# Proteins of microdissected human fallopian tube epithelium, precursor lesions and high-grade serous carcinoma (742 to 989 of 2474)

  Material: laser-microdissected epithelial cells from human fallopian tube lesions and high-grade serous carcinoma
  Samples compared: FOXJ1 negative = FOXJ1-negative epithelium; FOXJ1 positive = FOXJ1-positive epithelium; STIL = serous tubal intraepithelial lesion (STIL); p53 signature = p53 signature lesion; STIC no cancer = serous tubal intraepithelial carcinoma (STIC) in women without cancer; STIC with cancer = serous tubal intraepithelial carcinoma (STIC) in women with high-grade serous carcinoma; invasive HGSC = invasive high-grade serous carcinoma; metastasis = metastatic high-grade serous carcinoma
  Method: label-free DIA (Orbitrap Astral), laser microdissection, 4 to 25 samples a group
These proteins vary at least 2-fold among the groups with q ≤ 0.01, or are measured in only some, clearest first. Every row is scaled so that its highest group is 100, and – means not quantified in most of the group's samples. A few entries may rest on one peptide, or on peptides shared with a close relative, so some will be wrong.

symbol	accession	description	FOXJ1 negative	FOXJ1 positive	STIL	p53 signature	STIC no cancer	STIC with cancer	invasive HGSC	metastasis
SCAMP3	O14828	Secretory carrier-associated membrane protein 3	70	41	77	78	91	86	82	100
C5orf22	Q49AR2	UPF0489 protein C5orf22	41	100	33	32	37	65	46	68
SNTN	A6NMZ2	Sentan	34	100	–	–	–	–	–	–
PPP1R14B	Q96C90	Protein phosphatase 1 regulatory subunit 14B	31	23	61	60	55	62	52	100
WDR18	Q9BV38	WD repeat-containing protein 18	68	42	78	59	93	100	99	84
NOL7	Q9UMY1	U3 small nucleolar RNA-associated protein NOL7	64	37	71	54	76	87	100	91
COL4A2	P08572	Collagen alpha-2(IV) chain	100	40	58	93	20	18	26	25
SPICE1	Q8N0Z3	Spindle and centriole-associated protein 1	54	100	33	40	36	58	37	63
PRKAR2A	P13861	cAMP-dependent protein kinase type II-alpha regulatory subunit	60	100	51	56	51	48	49	45
APPL1	Q9UKG1	DCC-interacting protein 13-alpha	71	38	100	83	90	63	81	62
FLNB	O75369	Filamin-B	73	100	59	72	58	47	45	32
YY1	P25490	Transcriptional repressor protein YY1	70	39	82	91	70	89	100	100
DENND4A	Q7Z401	C-myc promoter-binding protein	100	–	–	63	62	49	59	28
MTM1	Q13496	Myotubularin	79	100	67	72	49	48	45	36
CNDP2	Q96KP4	Cytosolic non-specific dipeptidase	100	80	53	54	33	43	37	39
ATP1B1	P05026	Sodium/potassium-transporting ATPase subunit beta-1	86	74	71	100	59	55	55	19
ARL3	P36405	ADP-ribosylation factor-like protein 3	57	100	48	52	42	31	46	76
HSD17B10	Q99714	3-hydroxyacyl-CoA dehydrogenase type-2	53	43	96	81	96	100	83	84
GART	P22102	Trifunctional purine biosynthetic protein adenosine-3	57	43	78	79	88	100	90	87
CALU	O43852	Calumenin	45	30	53	60	63	100	46	90
PTRHD1	Q6GMV3	Putative peptidyl-tRNA hydrolase PTRHD1	38	28	52	52	46	100	98	86
ISOC1	Q96CN7	Isochorismatase domain-containing protein 1	96	66	100	95	64	39	36	33
TPP2	P29144	Tripeptidyl-peptidase 2	64	100	48	34	43	47	43	34
TRMT6	Q9UJA5	tRNA (adenine(58)-N(1))-methyltransferase non-catalytic subunit TRM6	38	50	48	45	68	77	100	90
PPA2	Q9H2U2	Inorganic pyrophosphatase 2, mitochondrial	63	59	80	100	63	45	38	31
ANXA8L1	Q5VT79	Annexin A8-like protein 1	35	100	–	14	41	44	43	73
RIF1	Q5UIP0	Telomere-associated protein RIF1	49	39	53	52	72	91	93	100
ILK	Q13418	Scaffold protein ILK	72	39	89	100	56	66	74	72
TBL1XR1	Q9BZK7	F-box-like/WD repeat-containing protein TBL1XR1	62	42	77	61	79	92	100	96
SMARCC1	Q92922	SWI/SNF complex subunit SMARCC1	40	36	60	71	74	100	86	67
ATP6V0D1	P61421	V-type proton ATPase subunit d 1	54	100	45	47	41	39	36	43
WBP2	Q969T9	WW domain-binding protein 2	91	100	43	40	76	41	41	46
LRRC71	Q8N4P6	Leucine-rich repeat-containing protein 71	33	100	–	–	–	–	–	–
TEKT3	Q9BXF9	Tektin-3	42	100	–	–	–	–	15	–
MINDY4	Q4G0A6	Probable ubiquitin carboxyl-terminal hydrolase MINDY-4	–	100	–	–	–	47	–	21
DNAJB2	P25686	DnaJ homolog subfamily B member 2	53	100	46	42	66	43	43	35
RPL36A	P83881	Large ribosomal subunit protein eL42	60	30	100	52	68	73	67	73
CXADR	P78310	Coxsackievirus and adenovirus receptor	60	40	57	100	66	53	32	35
DYNLRB2	Q8TF09	Dynein light chain roadblock-type 2	31	100	–	–	–	–	–	–
COL4A1	P02462	Collagen alpha-1(IV) chain	92	40	54	100	17	29	41	27
FKBP10	Q96AY3	Peptidyl-prolyl cis-trans isomerase FKBP10	24	–	32	19	30	46	66	100
AHSA1	O95433	Activator of 90 kDa heat shock protein ATPase homolog 1	54	100	49	44	52	48	59	46
CDIPT	O14735	CDP-diacylglycerol--inositol 3-phosphatidyltransferase	69	33	100	94	65	63	67	59
RBM3	P98179	RNA-binding protein 3	50	25	87	44	100	30	42	30
AHCY	P23526	Adenosylhomocysteinase	80	40	78	74	100	66	92	84
SSRP1	Q08945	FACT complex subunit SSRP1	57	44	76	67	74	86	100	98
RCL1	Q9Y2P8	RNA 3'-terminal phosphate cyclase-like protein	55	38	73	48	92	76	100	94
NANS	Q9NR45	N-acetylneuraminate-9-phosphate synthase	63	100	55	42	60	33	40	41
C7orf57	Q8NEG2	Uncharacterized protein C7orf57	35	100	–	–	–	–	–	–
HAT1	O14929	Histone acetyltransferase type B catalytic subunit	31	56	40	45	78	93	77	100
TCIRG1	Q13488	V-type proton ATPase 116 kDa subunit a 3	59	100	37	29	37	30	25	32
ABCD3	P28288	ATP-binding cassette sub-family D member 3	50	100	45	55	63	44	40	53
TPD52L2	O43399	Tumor protein D54	62	36	79	78	100	66	68	68
TMCO1	Q9UM00	Calcium load-activated calcium channel	43	41	78	62	92	100	96	92
ERGIC1	Q969X5	Endoplasmic reticulum-Golgi intermediate compartment protein 1	74	34	92	100	57	58	44	51
UMPS	P11172	Uridine 5'-monophosphate synthase	42	41	59	44	66	100	78	97
PELP1	Q8IZL8	Proline-, glutamic acid- and leucine-rich protein 1	61	40	67	53	74	87	100	78
BID	P55957	BH3-interacting domain death agonist	36	20	36	30	43	62	87	100
ANKZF1	Q9H8Y5	tRNA endonuclease ANKZF1	54	100	50	40	62	57	47	45
FAH	P16930	Fumarylacetoacetase	51	23	100	37	31	19	27	30
NAGA	P17050	Alpha-N-acetylgalactosaminidase	57	100	37	39	60	33	31	32
NOC4L	Q9BVI4	Nucleolar complex protein 4 homolog	61	40	79	53	98	83	100	99
FHL2	Q14192	Four and a half LIM domains protein 2	54	23	58	86	83	72	73	100
TEX10	Q9NXF1	Testis-expressed protein 10	68	43	82	59	95	97	100	88
CPNE1	Q99829	Copine-1	66	35	88	89	76	77	100	78
ADNP	Q9H2P0	Activity-dependent neuroprotector homeobox protein	55	40	64	67	62	86	88	100
DDX31	Q9H8H2	ATP-dependent DNA helicase DDX31	60	34	74	72	65	75	100	86
STRBP	Q96SI9	Spermatid perinuclear RNA-binding protein	59	100	53	63	71	44	46	38
VRK1	Q99986	Serine/threonine-protein kinase VRK1	45	100	50	43	68	50	57	45
DNAAF19	Q8IW40	Dynein axonemal assembly factor 19	28	100	–	–	–	29	31	–
HK1	P19367	Hexokinase-1	47	100	36	39	49	67	64	58
DNAAF10	Q96MX6	Dynein axonemal assembly factor 10	51	100	48	47	54	38	47	47
MGST2	Q99735	Microsomal glutathione S-transferase 2	100	69	82	73	58	65	43	34
COL1A1	P02452	Collagen alpha-1(I) chain	99	42	61	98	18	15	100	35
ITPRIP	Q8IWB1	Inositol 1,4,5-trisphosphate receptor-interacting protein	75	35	100	78	50	27	29	43
DCUN1D5	Q9BTE7	DCN1-like protein 5	44	36	58	64	82	82	94	100
CTDP1	Q9Y5B0	RNA polymerase II subunit A C-terminal domain phosphatase	56	100	35	42	51	47	51	82
PDLIM7	Q9NR12	PDZ and LIM domain protein 7	36	31	59	73	80	80	78	100
POP1	Q99575	Ribonucleases P/MRP protein subunit POP1	56	46	65	59	99	78	100	81
SKIC3	Q6PGP7	Superkiller complex protein 3	89	74	93	100	62	47	42	44
APOBEC3F	Q8IUX4	DNA dC->dU-editing enzyme APOBEC-3F	100	44	70	60	39	37	31	22
COL6A1	P12109	Collagen alpha-1(VI) chain	69	38	49	100	17	15	59	32
KATNA1	O75449	Katanin p60 ATPase-containing subunit A1	68	100	48	51	33	48	58	38
AKNA	Q7Z591	Microtubule organization protein AKNA	44	100	–	35	–	–	–	26
TFCP2	Q12800	Alpha-globin transcription factor CP2	55	35	71	64	80	80	100	78
KNDC1	Q76NI1	Kinase non-catalytic C-lobe domain-containing protein 1	34	100	39	–	–	52	–	–
PLXNB2	O15031	Plexin-B2	100	85	81	81	70	54	62	39
HLA-A	P04439	HLA class I histocompatibility antigen, A alpha chain	20	16	26	22	38	100	60	39
THEM6	Q8WUY1	Protein THEM6	45	26	45	41	56	61	68	100
SEC61B	P60468	Protein transport protein Sec61 subunit beta	61	40	91	69	67	76	71	100
AP3M2	P53677	AP-3 complex subunit mu-2	60	100	38	–	–	33	34	35
SLC2A1	P11166	Solute carrier family 2, facilitated glucose transporter member 1	28	28	20	40	35	64	59	100
TCEA3	O75764	Transcription elongation factor A protein 3	82	31	100	79	89	63	82	51
CLMN	Q96JQ2	Calmin	53	100	45	49	44	50	54	49
ADAR	P55265	Double-stranded RNA-specific adenosine deaminase	50	51	58	49	70	79	100	100
VPS36	Q86VN1	Vacuolar protein-sorting-associated protein 36	100	96	46	54	65	55	68	46
TBC1D5	Q92609	TBC1 domain family member 5	74	42	100	97	82	80	77	70
PLOD2	O00469	Procollagen-lysine,2-oxoglutarate 5-dioxygenase 2	19	16	14	23	20	15	33	100
ACY1	Q03154	Aminoacylase-1	57	24	64	64	54	48	100	74
PLCH1	Q4KWH8	1-phosphatidylinositol 4,5-bisphosphate phosphodiesterase eta-1	53	100	43	50	35	–	37	46
CDC14A	Q9UNH5	Dual specificity protein phosphatase CDC14A	46	100	–	28	34	–	–	–
FUS	P35637	RNA-binding protein FUS	55	40	76	59	94	95	100	85
IFT22	Q9H7X7	Intraflagellar transport protein 22 homolog	59	100	–	–	24	37	57	35
ZBBX	A8MT70	Zinc finger B-box domain-containing protein 1	34	100	–	–	–	–	–	–
CBX7	O95931	Chromobox protein homolog 7	51	100	48	54	–	30	61	71
TNKS1BP1	Q9C0C2	182 kDa tankyrase-1-binding protein	86	43	81	86	100	91	73	95
CMSS1	Q9BQ75	Protein CMSS1	41	25	72	32	65	69	91	100
SHROOM3	Q8TF72	Protein Shroom3	67	100	42	52	52	44	57	52
CCDC71L	Q8N9Z2	Coiled-coil domain-containing protein 71L	23	20	25	28	33	80	44	100
NOL4L	Q96MY1	Nucleolar protein 4-like	45	33	45	60	54	84	100	91
GLT8D1	Q68CQ7	Glycosyltransferase 8 domain-containing protein 1	69	100	67	61	36	40	34	32
DENND4C	Q5VZ89	DENN domain-containing protein 4C	90	100	74	65	61	58	51	38
CLIC6	Q96NY7	Chloride intracellular channel protein 6	34	100	–	20	48	43	36	50
HMGB3	O15347	High mobility group protein B3	65	34	76	69	92	67	100	90
OFD1	O75665	Centriole and centriolar satellite protein OFD1	58	100	47	40	50	49	48	44
RRBP1	Q9P2E9	Ribosome-binding protein 1	58	36	62	65	62	76	64	100
SPPL2B	Q8TCT7	Signal peptide peptidase-like 2B	44	100	–	31	37	42	35	42
ESF1	Q9H501	ESF1 homolog	44	33	54	72	79	77	100	85
AFG1L	Q8WV93	AFG1-like ATPase	56	100	52	67	56	31	50	35
PKP2	Q99959	Plakophilin-2	83	77	73	100	77	28	32	27
INTS6L	Q5JSJ4	Integrator complex subunit 6-like	61	100	73	42	27	56	51	64
SMYD2	Q9NRG4	N-lysine methyltransferase SMYD2	57	100	–	–	46	35	29	–
TUBG1	P23258	Tubulin gamma-1 chain	87	100	55	50	44	46	50	59
IFI16	Q16666	Gamma-interferon-inducible protein 16	74	30	89	73	100	98	60	79
SAMD1	Q6SPF0	Sterile alpha motif domain-containing protein 1	55	31	62	55	89	74	91	100
ISG15	P05161	Ubiquitin-like protein ISG15	18	14	15	–	45	100	72	55
DPH1	Q9BZG8	2-(3-amino-3-carboxypropyl)histidine synthase subunit 1	50	36	59	66	64	76	89	100
NDRG1	Q92597	Protein NDRG1	54	28	54	56	100	70	62	64
HADH	Q16836	Hydroxyacyl-coenzyme A dehydrogenase, mitochondrial	55	44	100	94	38	41	31	22
NGDN	Q8NEJ9	Neuroguidin	49	27	59	45	74	75	100	86
JPT2	Q9H910	Jupiter microtubule associated homolog 2	51	100	49	55	50	46	37	54
TTC9	Q92623	Tetratricopeptide repeat protein 9A	56	100	29	48	58	23	27	25
EML2	O95834	Echinoderm microtubule-associated protein-like 2	87	100	46	37	46	30	45	35
TPI1	P60174	Triosephosphate isomerase	67	37	87	88	89	71	67	100
EIF4G1	Q04637	Eukaryotic translation initiation factor 4 gamma 1	65	48	64	71	84	100	91	87
YAP1	P46937	Transcriptional coactivator YAP1	67	45	83	82	79	87	100	84
BCKDHA	P12694	2-oxoisovalerate dehydrogenase subunit alpha, mitochondrial	62	39	100	98	70	54	60	40
ARMC3	Q5W041	Armadillo repeat-containing protein 3	40	100	26	–	–	–	–	–
HLTF	Q14527	Helicase-like transcription factor	36	38	41	34	43	86	100	98
WDR46	O15213	WD repeat-containing protein 46	55	35	73	55	73	83	100	75
NAAA	Q02083	N-acylethanolamine-hydrolyzing acid amidase	58	100	31	29	36	39	34	32
NAT14	Q8WUY8	Probable N-acetyltransferase 14	53	100	56	66	37	41	36	44
MAVS	Q7Z434	Mitochondrial antiviral-signaling protein	49	46	62	65	82	89	100	87
CFAP70	Q5T0N1	Cilia- and flagella-associated protein 70	33	100	–	–	–	–	–	–
PLOD1	Q02809	Procollagen-lysine,2-oxoglutarate 5-dioxygenase 1	30	24	36	38	53	55	61	100
RSPH3	Q86UC2	Radial spoke head protein 3 homolog	35	100	–	–	–	–	–	–
RBM27	Q9P2N5	RNA-binding protein 27	49	81	61	45	68	82	86	100
NQO1	P15559	NAD(P)H dehydrogenase [quinone] 1	27	100	18	35	45	69	54	67
BMS1	Q14692	Ribosome biogenesis protein BMS1 homolog	56	43	65	44	79	79	100	88
CBY1	Q9Y3M2	Protein chibby homolog 1	29	100	–	–	–	–	–	–
PRAF2	O60831	PRA1 family protein 2	44	35	70	45	64	73	65	100
RUSF1	Q96GQ5	RUS family member 1	81	40	100	93	73	76	71	61
ERLIN1	O75477	Erlin-1	61	59	100	74	31	38	40	41
ZMYM4	Q5VZL5	Zinc finger MYM-type protein 4	65	44	80	76	94	100	88	99
TACC2	O95359	Transforming acidic coiled-coil-containing protein 2	58	100	53	57	42	53	52	53
POC1B	Q8TC44	POC1 centriolar protein homolog B	57	100	27	36	49	41	36	58
EBP	Q15125	3-beta-hydroxysteroid-Delta(8),Delta(7)-isomerase	64	41	86	76	100	69	69	94
CALM1/CALM2/CALM3	P0DP23	Calmodulin-1	59	100	47	51	47	62	62	54
TNS2	Q63HR2	Tensin-2	100	40	65	92	27	38	38	26
PLS1	Q14651	Plastin-1	65	100	39	37	40	34	52	69
DDX5	P17844	Probable ATP-dependent RNA helicase DDX5	54	100	38	51	68	80	73	92
GMPR2	Q9P2T1	GMP reductase 2	70	100	66	46	42	41	39	45
NT5DC3	Q86UY8	5'-nucleotidase domain-containing protein 3	42	100	35	34	41	31	41	42
PTMA	P06454	Prothymosin alpha	23	23	34	19	29	36	51	100
KRR1	Q13601	KRR1 small subunit processome component homolog	57	41	76	50	83	87	86	100
IRF6	O14896	Interferon regulatory factor 6	70	100	67	61	57	45	36	32
SUPT16H	Q9Y5B9	FACT complex subunit SPT16	62	47	79	68	86	90	100	98
MYO5B	Q9ULV0	Unconventional myosin-Vb	80	100	58	63	56	53	43	41
ATP1B3	P54709	Sodium/potassium-transporting ATPase subunit beta-3	50	27	55	92	100	61	70	71
MAPK15	Q8TD08	Mitogen-activated protein kinase 15	43	100	31	34	52	36	–	–
MEMO1	Q9Y316	Protein MEMO1	48	36	53	83	81	95	84	100
SYAP1	Q96A49	Synapse-associated protein 1	69	100	55	49	56	56	38	53
ATIC	P31939	Bifunctional purine biosynthesis protein ATIC	58	39	92	60	69	99	100	60
ANXA3	P12429	Annexin A3	53	20	40	100	74	62	58	41
EEF1D	P29692	Elongation factor 1-delta	56	50	66	63	75	89	90	100
MORC2	Q9Y6X9	ATPase MORC2	47	34	51	51	72	85	78	100
ATL1	Q8WXF7	Atlastin-1	69	100	50	50	83	32	32	52
ARHGEF37	A1IGU5	Rho guanine nucleotide exchange factor 37	100	99	61	78	50	48	53	32
TIA1	P31483	Cytotoxic granule associated RNA binding protein TIA1	36	36	64	100	70	89	72	95
MGME1	Q9BQP7	Mitochondrial genome maintenance exonuclease 1	47	29	56	48	73	79	100	61
CLIP1	P30622	CAP-Gly domain-containing linker protein 1	70	100	53	39	54	59	48	62
CD81	P60033	CD81 antigen	73	53	95	100	86	36	36	29
PM20D2	Q8IYS1	Xaa-Arg dipeptidase	57	32	89	100	78	51	45	35
PDXP	Q96GD0	Chronophin	64	100	52	61	39	43	56	62
FTL	P02792	Ferritin light chain	20	20	19	42	32	34	87	100
FBXL20	Q96IG2	F-box/LRR-repeat protein 20	78	100	50	73	63	37	53	73
KYAT3	Q6YP21	Kynurenine--oxoglutarate transaminase 3	65	54	100	99	81	49	37	22
NDUFA4	O00483	Cytochrome c oxidase subunit NDUFA4	88	99	88	100	56	33	35	24
PTMS	P20962	Parathymosin	39	22	60	64	62	54	51	100
PCYOX1	Q9UHG3	Prenylcysteine oxidase 1	85	41	87	100	66	87	66	70
MPHOSPH10	O00566	U3 small nucleolar ribonucleoprotein protein MPP10	55	34	85	33	84	80	100	74
NAPRT	Q6XQN6	Nicotinate phosphoribosyltransferase	40	29	48	39	53	70	100	63
EPHX1	P07099	Epoxide hydrolase 1	68	100	59	63	35	39	32	32
IQCE	Q6IPM2	IQ domain-containing protein E	44	100	37	46	–	31	31	–
RPGR	Q92834	X-linked retinitis pigmentosa GTPase regulator	59	100	–	–	32	37	33	39
OCLN	Q16625	Occludin	74	60	72	100	56	33	26	34
FLOT1	O75955	Flotillin-1	100	94	77	82	74	54	45	30
BST2	Q10589	Bone marrow stromal antigen 2	16	–	49	16	47	92	100	87
TMEM201	Q5SNT2	Transmembrane protein 201	58	26	100	48	48	67	62	69
CEP104	O60308	Centrosomal protein of 104 kDa	–	100	–	–	29	–	–	28
BRI3BP	Q8WY22	BRI3-binding protein	75	40	100	74	59	31	30	42
BNIP1	Q12981	Vesicle transport protein SEC20	83	100	80	70	53	57	44	56
ARFIP2	P53365	Arfaptin-2	65	100	45	66	39	43	41	38
SLC25A13	Q9UJS0	Electrogenic aspartate/glutamate antiporter SLC25A13, mitochondrial	36	50	48	71	61	100	59	52
DNAH12	Q6ZR08	Dynein axonemal heavy chain 12	44	100	–	–	26	92	–	39
AGPAT4	Q9NRZ5	1-acyl-sn-glycerol-3-phosphate acyltransferase delta	38	100	28	–	46	29	50	30
NFIB	O00712	Nuclear factor 1 B-type	47	30	90	100	91	48	57	72
ENO2	P09104	Gamma-enolase	37	100	33	35	41	38	50	71
ADPRS	Q9NX46	ADP-ribosylhydrolase ARH3	77	39	88	78	78	72	92	100
CIRBP	Q14011	Cold-inducible RNA-binding protein	100	97	81	77	48	44	42	39
PARVA	Q9NVD7	Alpha-parvin	73	44	79	100	68	52	63	59
TMC4	Q7Z404	Voltage-gated chloride channel TMC4	97	100	76	91	52	56	46	21
CUL9	Q8IWT3	Cullin-9	61	100	61	57	50	53	45	43
SNX12	Q9UMY4	Sorting nexin-12	69	43	86	81	93	69	100	82
NFKB2	Q00653	Nuclear factor NF-kappa-B p100 subunit	65	33	83	79	56	87	77	100
MECOM	Q03112	Histone-lysine N-methyltransferase MECOM	73	38	94	83	85	93	100	72
HSDL2	Q6YN16	Hydroxysteroid dehydrogenase-like protein 2	81	100	77	71	50	42	45	35
FTSJ3	Q8IY81	pre-rRNA 2'-O-ribose RNA methyltransferase FTSJ3	74	44	70	52	86	100	88	92
PON2	Q15165	Serum paraoxonase/arylesterase 2	62	37	86	79	65	100	52	59
PDPK1	O15530	3-phosphoinositide-dependent protein kinase 1	68	100	58	57	40	56	44	53
FARP1	Q9Y4F1	FERM, ARHGEF and pleckstrin domain-containing protein 1	100	93	78	69	61	50	61	28
GALNS	P34059	N-acetylgalactosamine-6-sulfatase	64	100	32	42	45	30	39	41
TP53I3	Q53FA7	Quinone oxidoreductase PIG3	52	26	51	65	92	99	100	86
TWF1	Q12792	Twinfilin-1	65	100	52	72	43	50	44	47
NEMP1	O14524	Nuclear envelope integral membrane protein 1	56	100	97	71	68	32	55	47
ZC3H6	P61129	Zinc finger CCCH domain-containing protein 6	64	100	51	46	53	43	49	39
ODAD2	Q5T2S8	Outer dynein arm-docking complex subunit 2	39	100	–	–	–	–	–	–
NCS1	P62166	Neuronal calcium sensor 1	60	100	65	63	28	38	48	39
CSRP2	Q16527	Cysteine and glycine-rich protein 2	35	100	19	32	22	67	23	36
POP4	O95707	Ribonuclease P protein subunit p29	49	37	65	51	100	68	98	69
ARMC9	Q7Z3E5	LisH domain-containing protein ARMC9	55	100	36	41	51	44	40	66
HIF1AN	Q9NWT6	Hypoxia-inducible factor 1-alpha inhibitor	59	100	46	53	41	59	60	75
SAR1A	Q9NR31	Small COPII coat GTPase SAR1A	79	50	97	82	79	100	97	98
GLOD4	Q9HC38	Glyoxalase domain-containing protein 4	85	100	59	66	49	47	59	42
DARS2	Q6PI48	Aspartate--tRNA ligase, mitochondrial	42	46	58	57	79	100	90	64
TUBGCP3	Q96CW5	Gamma-tubulin complex component 3	93	100	61	60	53	48	58	51
DDX52	Q9Y2R4	Probable ATP-dependent RNA helicase DDX52	44	30	67	62	68	74	100	95
NASP	P49321	Nuclear autoantigenic sperm protein	42	35	63	68	55	64	65	100
GOT2	P00505	Aspartate aminotransferase, mitochondrial	67	100	72	69	49	52	56	45
PRUNE2	Q8WUY3	Protein prune homolog 2	68	100	61	67	42	39	40	33
LMO7	Q8WWI1	LIM domain only protein 7	58	100	39	39	50	44	46	31
PPM1G	O15355	Protein phosphatase 1G	47	57	51	64	67	87	86	100
SLC25A10	Q9UBX3	Mitochondrial dicarboxylate carrier	49	100	40	43	56	61	49	55
CYP4X1	Q8N118	Cytochrome P450 4X1	44	100	23	84	35	44	41	53
SNX7	Q9UNH6	Sorting nexin-7	71	100	38	54	57	53	39	48
STRAP	Q9Y3F4	Serine-threonine kinase receptor-associated protein	55	47	67	67	72	95	74	100
TSTD1	Q8NFU3	Thiosulfate:glutathione sulfurtransferase	64	100	69	54	43	51	47	34
PDIA5	Q14554	Protein disulfide-isomerase A5	73	32	100	73	47	65	62	55